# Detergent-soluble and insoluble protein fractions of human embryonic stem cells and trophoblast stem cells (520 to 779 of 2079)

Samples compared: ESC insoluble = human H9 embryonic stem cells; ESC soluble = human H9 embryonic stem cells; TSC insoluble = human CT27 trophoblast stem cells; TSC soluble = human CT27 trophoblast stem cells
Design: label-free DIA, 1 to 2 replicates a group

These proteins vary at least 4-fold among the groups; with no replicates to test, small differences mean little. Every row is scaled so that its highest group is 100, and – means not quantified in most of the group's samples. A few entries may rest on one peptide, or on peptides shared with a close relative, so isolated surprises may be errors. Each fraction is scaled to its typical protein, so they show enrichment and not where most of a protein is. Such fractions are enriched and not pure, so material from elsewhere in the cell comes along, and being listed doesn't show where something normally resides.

Gene,Accession,Description,ESC insoluble,ESC soluble,TSC insoluble,TSC soluble
FH,P07954,"Fumarate hydratase, mitochondrial",10,53,22,100
GSN,P06396,Gelsolin,15,5,100,40
SMC1A,Q14683,Structural maintenance of chromosomes protein 1A,100,18,84,23
RPA3,P35244,Replication protein A 14 kDa subunit,100,27,49,15
MCM7,P33993,DNA replication licensing factor MCM7,59,100,14,25
DSC2,Q02487,Desmocollin-2,3,4,100,35
PPP2R1A,P30153,Serine/threonine-protein phosphatase 2A 65 kDa regulatory subunit A alpha isoform,36,100,19,70
IPO5,O00410,Importin-5,22,100,9,32
AHCTF1,Q8WYP5,Protein ELYS,60,6,100,14
YTHDC1,Q96MU7,YTH domain-containing protein 1,71,8,100,10
CETN2,P41208,Centrin-2,59,11,100,9
HK1,P19367,Hexokinase-1,14,79,20,100
NPC2,P61916,NPC intracellular cholesterol transporter 2,7,59,13,100
DDX10,Q13206,Probable ATP-dependent RNA helicase DDX10,71,39,100,23
INA,Q16352,Alpha-internexin,3,1,100,16
ERP44,Q9BS26,Endoplasmic reticulum resident protein 44,16,27,31,100
AATF,Q9NY61,Protein AATF,79,15,100,23
CAPRIN1,Q14444,Caprin-1,38,100,19,76
HM13,Q8TCT9,Signal peptide peptidase,6,40,10,100
MCM5,P33992,DNA replication licensing factor MCM5,85,100,24,52
AKAP12,Q02952,A-kinase anchor protein 12,13,38,25,100
TALDO1,P37837,Transaldolase,23,100,19,100
GSTK1,Q9Y2Q3,Glutathione S-transferase kappa 1,5,8,22,100
CISD2,Q8N5K1,CDGSH iron-sulfur domain-containing protein 2,18,75,14,100
IK,Q13123,Protein Red,76,15,100,18
CDCA8,Q53HL2,Borealin,100,11,36,18
POR,P16435,NADPH--cytochrome P450 reductase,22,35,33,100
LIN28B,Q6ZN17,Protein lin-28 homolog B,18,8,100,30
ACTL6A,O96019,Actin-like protein 6A,82,20,100,26
HMGCS1,Q01581,"Hydroxymethylglutaryl-CoA synthase, cytoplasmic",19,100,8,46
DDX52,Q9Y2R4,Probable ATP-dependent RNA helicase DDX52,100,21,89,18
GMPS,P49915,GMP synthase [glutamine-hydrolyzing],54,100,12,35
SNRPB2,P08579,U2 small nuclear ribonucleoprotein B'',100,26,72,24
ARMC6,Q6NXE6,Armadillo repeat-containing protein 6,62,100,–,22
SP3,Q02447,Transcription factor Sp3,48,–,100,10
RAB8A,P61006,Ras-related protein Rab-8A,18,27,44,100
CPSF7,Q8N684,Cleavage and polyadenylation specificity factor subunit 7,69,20,100,22
ALPL,P05186,"Alkaline phosphatase, tissue-nonspecific isozyme",100,40,9,<1
PTMS,P20962,Parathymosin,30,100,15,47
IDH2,P48735,"Isocitrate dehydrogenase [NADP], mitochondrial",19,51,23,100
POLR1G,O15446,DNA-directed RNA polymerase I subunit RPA34,70,20,100,24
CYB5R3,P00387,NADH-cytochrome b5 reductase 3,15,42,15,100
PSMB2,P49721,Proteasome subunit beta type-2,14,100,10,46
ETHE1,O95571,"Persulfide dioxygenase ETHE1, mitochondrial",8,12,29,100
CHAF1A,Q13111,Chromatin assembly factor 1 subunit A,100,7,28,14
NCOA5,Q9HCD5,Nuclear receptor coactivator 5,79,10,100,12
NUP98,P52948,Nuclear pore complex protein Nup98-Nup96,78,17,100,58
WDR43,Q15061,WD repeat-containing protein 43,68,4,100,8
UBE2L3,P68036,Ubiquitin-conjugating enzyme E2 L3,19,100,13,78
SLC16A3,O15427,Monocarboxylate transporter 4,–,–,3,100
DAP3,P51398,Small ribosomal subunit protein mS29,20,37,39,100
MCM4,P33991,DNA replication licensing factor MCM4,54,100,16,30
ACLY,P53396,ATP-citrate synthase,34,100,5,33
CD276,Q5ZPR3,CD276 antigen,–,15,16,100
CISD1,Q9NZ45,CDGSH iron-sulfur domain-containing protein 1,30,24,55,100
IGF2BP2,Q9Y6M1,Insulin-like growth factor 2 mRNA-binding protein 2,100,41,60,23
PSMA5,P28066,Proteasome subunit alpha type-5,12,100,8,79
MLF2,Q15773,Myeloid leukemia factor 2,36,11,100,11
RBPMS2,Q6ZRY4,RNA-binding protein with multiple splicing 2,100,35,–,<1
TOP2B,Q02880,DNA topoisomerase 2-beta,100,5,73,4
DDX56,Q9NY93,Probable ATP-dependent RNA helicase DDX56,100,19,74,26
MYADM,Q96S97,Myeloid-associated differentiation marker,5,8,100,9
TIMM44,O43615,Mitochondrial import inner membrane translocase subunit TIM44,36,52,25,100
LIG3,P49916,DNA ligase 3,100,10,39,13
KRR1,Q13601,KRR1 small subunit processome component homolog,59,4,100,6
DIABLO,Q9NR28,Diablo IAP-binding mitochondrial protein,5,33,16,100
SDHB,P21912,"Succinate dehydrogenase [ubiquinone] iron-sulfur subunit, mitochondrial",18,42,19,100
COX20,Q5RI15,"Cytochrome c oxidase assembly protein COX20, mitochondrial",9,20,79,100
GNL2,Q13823,Nucleolar GTP-binding protein 2,100,13,75,11
GATA2,P23769,Endothelial transcription factor GATA-2,–,–,100,4
CHP1,Q99653,Calcineurin B homologous protein 1,4,21,9,100
RBM22,Q9NW64,Pre-mRNA-splicing factor RBM22,95,10,100,10
IMPDH2,P12268,Inosine-5'-monophosphate dehydrogenase 2,54,100,19,64
POGZ,Q7Z3K3,Pogo transposable element with ZNF domain,100,6,38,15
NCBP3,Q53F19,Nuclear cap-binding protein subunit 3,29,5,100,8
CLIC1,O00299,Chloride intracellular channel protein 1,45,100,21,74
JUND,P17535,Transcription factor JunD,17,1,100,15
SYPL1,Q16563,Synaptophysin-like protein 1,4,48,6,100
SSR4,P51571,Translocon-associated protein subunit delta,11,71,30,100
FLOT2,Q14254,Flotillin-2,41,22,100,20
TXNDC12,O95881,Thioredoxin domain-containing protein 12,12,75,14,100
PRPS1,P60891,Ribose-phosphate pyrophosphokinase 1,39,100,–,16
ARG2,P78540,"Arginase-2, mitochondrial",13,23,32,100
PSMA1,P25786,Proteasome subunit alpha type-1,23,100,14,75
HMOX2,P30519,Heme oxygenase 2,16,29,25,100
TSFM,P43897,"Elongation factor Ts, mitochondrial",14,46,16,100
NAP1L4,Q99733,Nucleosome assembly protein 1-like 4,55,100,23,38
PNO1,Q9NRX1,RNA-binding protein PNO1,43,10,100,8
TNPO1,Q92973,Transportin-1,62,100,20,70
PICALM,Q13492,Phosphatidylinositol-binding clathrin assembly protein,9,11,100,23
EIF3A,Q14152,Eukaryotic translation initiation factor 3 subunit A,31,100,18,77
HNRNPUL1,Q9BUJ2,Heterogeneous nuclear ribonucleoprotein U-like protein 1,100,49,58,25
PRDX2,P32119,Peroxiredoxin-2,31,100,9,37
PTMA,P06454,Prothymosin alpha,11,100,6,55
EIF3B,P55884,Eukaryotic translation initiation factor 3 subunit B,20,100,14,82
ECHS1,P30084,"Enoyl-CoA hydratase, mitochondrial",20,58,17,100
SUMO1,P63165,Small ubiquitin-related modifier 1,21,100,32,96
RCN3,Q96D15,Reticulocalbin-3,–,4,31,100
IMP4,Q96G21,U3 small nucleolar ribonucleoprotein protein IMP4,89,5,100,5
RCC2,Q9P258,Protein RCC2,80,100,17,14
REEP5,Q00765,Receptor expression-enhancing protein 5,7,40,14,100
BMS1,Q14692,Ribosome biogenesis protein BMS1 homolog,98,18,100,12
KIF22,Q14807,Kinesin-like protein KIF22,100,18,69,28
ACO2,Q99798,"Aconitate hydratase, mitochondrial",21,40,29,100
CWC15,Q9P013,Spliceosome-associated protein CWC15 homolog,68,10,100,20
BPTF,Q12830,Nucleosome-remodeling factor subunit BPTF,100,5,67,5
TPX2,Q9ULW0,Targeting protein for Xklp2,100,13,34,17
BAX,Q07812,Apoptosis regulator BAX,18,35,9,100
TM9SF2,Q99805,Transmembrane 9 superfamily member 2,4,55,5,100
POLDIP3,Q9BY77,Polymerase delta-interacting protein 3,100,19,49,26
XRCC1,P18887,DNA repair protein XRCC1,100,14,36,16
MRPS27,Q92552,Small ribosomal subunit protein mS27,22,37,31,100
ITGA2,P17301,Integrin alpha-2,–,2,14,100
NUDC,Q9Y266,Nuclear migration protein nudC,20,100,–,66
NUTF2,P61970,Nuclear transport factor 2,26,100,12,48
RMDN3,Q96TC7,Regulator of microtubule dynamics protein 3,28,7,100,12
NSA2,O95478,Ribosome biogenesis protein NSA2 homolog,79,12,100,13
FAM83B,Q5T0W9,Protein FAM83B,5,–,100,8
CHMP4B,Q9H444,Charged multivesicular body protein 4b,42,21,100,22
PCK2,Q16822,"Phosphoenolpyruvate carboxykinase [GTP], mitochondrial",100,54,5,12
NDUFA4,O00483,Cytochrome c oxidase subunit NDUFA4,14,94,24,100
TECR,Q9NZ01,Very-long-chain enoyl-CoA reductase,23,48,26,100
NUCB1,Q02818,Nucleobindin-1,21,48,24,100
CADM1,Q9BY67,Cell adhesion molecule 1,–,–,12,100
UBE2V2,Q15819,Ubiquitin-conjugating enzyme E2 variant 2,19,100,9,39
PINX1,Q96BK5,PIN2/TERF1-interacting telomerase inhibitor 1,100,8,78,6
KIAA1217,Q5T5P2,Sickle tail protein homolog,10,5,100,25
TXN2,Q99757,"Thioredoxin, mitochondrial",7,27,28,100
NDUFC2,O95298,NADH dehydrogenase [ubiquinone] 1 subunit C2,37,23,100,37
ANXA6,P08133,Annexin A6,13,47,27,100
BOLA2,Q9H3K6,BolA-like protein 2,100,69,–,24
DARS1,P14868,"Aspartate--tRNA ligase, cytoplasmic",34,100,12,64
NUP50,Q9UKX7,Nuclear pore complex protein Nup50,83,24,100,87
PUS7L,Q9H0K6,Pseudouridylate synthase PUS7L,100,16,42,–
PSMD3,O43242,26S proteasome non-ATPase regulatory subunit 3,63,100,24,43
GLDC,P23378,"Glycine dehydrogenase (decarboxylating), mitochondrial",20,33,34,100
CEBPZ,Q03701,CCAAT/enhancer-binding protein zeta,100,39,81,20
ATP6V1A,P38606,V-type proton ATPase catalytic subunit A,23,54,100,64
GATAD2A,Q86YP4,Transcriptional repressor p66-alpha,100,23,44,40
PSMD11,O00231,26S proteasome non-ATPase regulatory subunit 11,37,86,15,100
ATP5MG,O75964,"ATP synthase F(0) complex subunit g, mitochondrial",21,100,20,69
CHD5,Q8TDI0,Chromodomain-helicase-DNA-binding protein 5,100,–,90,23
CREB1,P16220,Cyclic AMP-responsive element-binding protein 1,72,3,100,11
AHSA1,O95433,Activator of 90 kDa heat shock protein ATPase homolog 1,29,100,11,44
SFN,P31947,14-3-3 protein sigma,–,2,7,100
ALDH4A1,P30038,"Delta-1-pyrroline-5-carboxylate dehydrogenase, mitochondrial",20,22,24,100
PPP1R18,Q6NYC8,Phostensin,36,3,100,17
NOP14,P78316,Nucleolar protein 14,100,14,86,31
LIN7C,Q9NUP9,Protein lin-7 homolog C,16,52,33,100
CTSL,P07711,Procathepsin L,17,10,100,49
EIF3F,O00303,Eukaryotic translation initiation factor 3 subunit F,29,100,14,81
EIF3K,Q9UBQ5,Eukaryotic translation initiation factor 3 subunit K,19,100,8,83
ZMYND8,Q9ULU4,MYND-type zinc finger-containing chromatin reader ZMYND8,100,4,30,9
CSRP1,P21291,Cysteine and glycine-rich protein 1,10,9,100,64
SART1,O43290,U4/U6.U5 tri-snRNP-associated protein 1,64,21,100,39
CHCHD2,Q9Y6H1,Coiled-coil-helix-coiled-coil-helix domain-containing protein 2,16,41,37,100
STX12,Q86Y82,Syntaxin-12,2,6,27,100
HIP1R,O75146,Huntingtin-interacting protein 1-related protein,3,5,100,48
CARHSP1,Q9Y2V2,Calcium-regulated heat-stable protein 1,31,100,9,72
ZNF687,Q8N1G0,Zinc finger protein 687,100,8,46,9
ASPH,Q12797,Aspartyl/asparaginyl beta-hydroxylase,15,29,26,100
PLEKHA7,Q6IQ23,Pleckstrin homology domain-containing family A member 7,16,2,100,8
TP53BP1,Q12888,TP53-binding protein 1,38,21,100,30
GM2A,P17900,Ganglioside GM2 activator,–,21,–,100
TARS1,P26639,"Threonine--tRNA ligase 1, cytoplasmic",27,100,–,23
ANXA3,P12429,Annexin A3,4,22,29,100
BCAT1,P54687,"Branched-chain-amino-acid aminotransferase, cytosolic",22,100,16,67
CLNS1A,P54105,Methylosome subunit pICln,21,100,3,20
PNKP,Q96T60,Bifunctional polynucleotide phosphatase/kinase,100,4,42,8
PACSIN3,Q9UKS6,Protein kinase C and casein kinase substrate in neurons protein 3,29,18,100,83
ZCCHC8,Q6NZY4,Zinc finger CCHC domain-containing protein 8,32,14,100,25
SMARCA2,P51531,SWI/SNF-related matrix-associated actin-dependent regulator of chromatin subfamily A member 2,13,–,100,17
SNX2,O60749,Sorting nexin-2,21,35,30,100
H1-1,Q02539,Histone H1.1,11,–,100,21
XPC,Q01831,DNA repair protein complementing XP-C cells,60,2,100,–
PDS5B,Q9NTI5,Sister chromatid cohesion protein PDS5 homolog B,100,9,65,10
RAE1,P78406,mRNA export factor RAE1,68,24,100,42
BCAS2,O75934,Pre-mRNA-splicing factor SPF27,76,17,100,25
DNAJC3,Q13217,DnaJ homolog subfamily C member 3,18,17,39,100
MIX23,Q4VC31,Protein MIX23,1,36,5,100
SREK1,Q8WXA9,Splicing regulatory glutamine/lysine-rich protein 1,63,16,100,22
RPL28,P46779,Large ribosomal subunit protein eL28,40,100,14,46
CYB5B,O43169,Cytochrome b5 type B,11,46,13,100
CMAS,Q8NFW8,N-acylneuraminate cytidylyltransferase,72,8,100,14
WARS1,P23381,"Tryptophan--tRNA ligase, cytoplasmic",65,100,21,65
CLU,P10909,Clusterin,73,13,50,100
GLS,O94925,"Glutaminase kidney isoform, mitochondrial",12,26,25,100
HIC2,Q96JB3,Hypermethylated in cancer 2 protein,37,–,100,23
KARS1,Q15046,Lysine--tRNA ligase,25,100,19,74
ATP6V0A1,Q93050,V-type proton ATPase 116 kDa subunit a 1,7,14,100,13
CD151,P48509,CD151 antigen,4,24,24,100
AARS1,P49588,"Alanine--tRNA ligase, cytoplasmic",69,100,17,51
ARHGDIA,P52565,Rho GDP-dissociation inhibitor 1,24,100,27,95
LMAN2,Q12907,Vesicular integral-membrane protein VIP36,8,57,15,100
LARS1,Q9P2J5,"Leucine--tRNA ligase, cytoplasmic",77,100,21,41
GLO1,Q04760,Lactoylglutathione lyase,40,100,19,50
MCM2,P49736,DNA replication licensing factor MCM2,59,100,13,35
TMEM33,P57088,Transmembrane protein 33,10,100,10,63
BAG2,O95816,BAG family molecular chaperone regulator 2,42,22,100,54
CYB5R1,Q9UHQ9,NADH-cytochrome b5 reductase 1,10,15,34,100
GATA3,P23771,Trans-acting T-cell-specific transcription factor GATA-3,–,–,100,15
CBS,P35520,Cystathionine beta-synthase,55,100,4,21
ELOVL1,Q9BW60,Very long chain fatty acid elongase 1,2,9,20,100
ZC3H14,Q6PJT7,Zinc finger CCCH domain-containing protein 14,80,14,100,16
IMP3,Q9NV31,U3 small nucleolar ribonucleoprotein protein IMP3,83,8,100,17
RANGAP1,P46060,Ran GTPase-activating protein 1,29,85,21,100
NCEH1,Q6PIU2,Neutral cholesterol ester hydrolase 1,5,5,33,100
COLGALT1,Q8NBJ5,Procollagen galactosyltransferase 1,20,14,100,86
PRMT1,Q99873,Protein arginine N-methyltransferase 1,9,100,–,35
RBM47,A0AV96,RNA-binding protein 47,21,8,100,34
DPF2,Q92785,Zinc finger protein ubi-d4,100,19,91,32
GULP1,Q9UBP9,PTB domain-containing engulfment adapter protein 1,40,19,100,16
PSMA7,O14818,Proteasome subunit alpha type-7,9,100,3,64
SRPRB,Q9Y5M8,Signal recognition particle receptor subunit beta,24,54,37,100
SMARCB1,Q12824,SWI/SNF-related matrix-associated actin-dependent regulator of chromatin subfamily B member 1,100,29,100,24
CSTF2T,Q9H0L4,Cleavage stimulation factor subunit 2 tau variant,100,46,27,25
ITGB4,P16144,Integrin beta-4,–,2,99,100
PSMC6,P62333,26S proteasome regulatory subunit 10B,80,100,25,100
MRPS35,P82673,Small ribosomal subunit protein mS35,10,30,19,100
ERLIN1,O75477,Erlin-1,20,18,100,23
FLOT1,O75955,Flotillin-1,36,25,100,9
CD99,P14209,CD99 antigen,–,8,14,100
RACGAP1,Q9H0H5,Rac GTPase-activating protein 1,55,7,100,13
CMSS1,Q9BQ75,Protein CMSS1,65,5,100,4
ECI1,P42126,"Enoyl-CoA delta isomerase 1, mitochondrial",20,67,16,100
ARF4,P18085,ADP-ribosylation factor 4,5,100,–,70
YWHAH,Q04917,14-3-3 protein eta,21,100,7,80
MFGE8,Q08431,Lactadherin,19,100,–,3
NENF,Q9UMX5,Neudesin,7,16,30,100
MCM6,Q14566,DNA replication licensing factor MCM6,34,100,6,26
CLPTM1,O96005,Putative lipid scramblase CLPTM1,7,40,8,100
RRP15,Q9Y3B9,RRP15-like protein,59,23,100,32
TIMM50,Q3ZCQ8,Mitochondrial import inner membrane translocase subunit TIM50,25,48,24,100
PPIE,Q9UNP9,Peptidyl-prolyl cis-trans isomerase E,53,5,100,9
PAFAH1B3,Q15102,Platelet-activating factor acetylhydrolase IB subunit alpha1,100,73,11,21
NID1,P14543,Nidogen-1,100,<1,74,17
JPT1,Q9UK76,Jupiter microtubule associated homolog 1,28,100,24,88
RFC1,P35251,Replication factor C subunit 1,100,22,81,40
VAMP3,Q15836,Vesicle-associated membrane protein 3,–,19,29,100
AGRN,O00468,Agrin,74,10,100,75
SCML2,Q9UQR0,Sex comb on midleg-like protein 2,36,2,100,3
PLP2,Q04941,Proteolipid protein 2,–,7,23,100
SMARCD2,Q92925,SWI/SNF-related matrix-associated actin-dependent regulator of chromatin subfamily D member 2,48,5,100,8
MBD3,O95983,Methyl-CpG-binding domain protein 3,100,23,40,57
KRI1,Q8N9T8,Protein KRI1 homolog,100,6,99,6
PSMB1,P20618,Proteasome subunit beta type-1,9,100,7,97
CLPP,Q16740,"ATP-dependent Clp protease proteolytic subunit, mitochondrial",11,23,21,100
COL18A1,P39060,Collagen alpha-1(XVIII) chain,100,8,16,3
NOL6,Q9H6R4,Nucleolar protein 6,89,23,100,21
LCP1,P13796,Plastin-2,–,8,39,100
MPZL1,O95297,Myelin protein zero-like protein 1,8,8,24,100
NOMO1,Q15155,BOS complex subunit NOMO1,19,60,16,100
EIF3E,P60228,Eukaryotic translation initiation factor 3 subunit E,54,97,13,100
IPO7,O95373,Importin-7,18,100,6,71
CBX1,P83916,Chromobox protein homolog 1,100,19,81,24
TEX10,Q9NXF1,Testis-expressed protein 10,100,27,76,11
TRIM24,O15164,Transcription intermediary factor 1-alpha,100,20,30,17
MSH6,P52701,DNA mismatch repair protein Msh6,100,60,18,16
PRXL2A,Q9BRX8,Peroxiredoxin-like 2A,5,25,12,100
GNG12,Q9UBI6,Guanine nucleotide-binding protein G(I)/G(S)/G(O) subunit gamma-12,–,9,–,100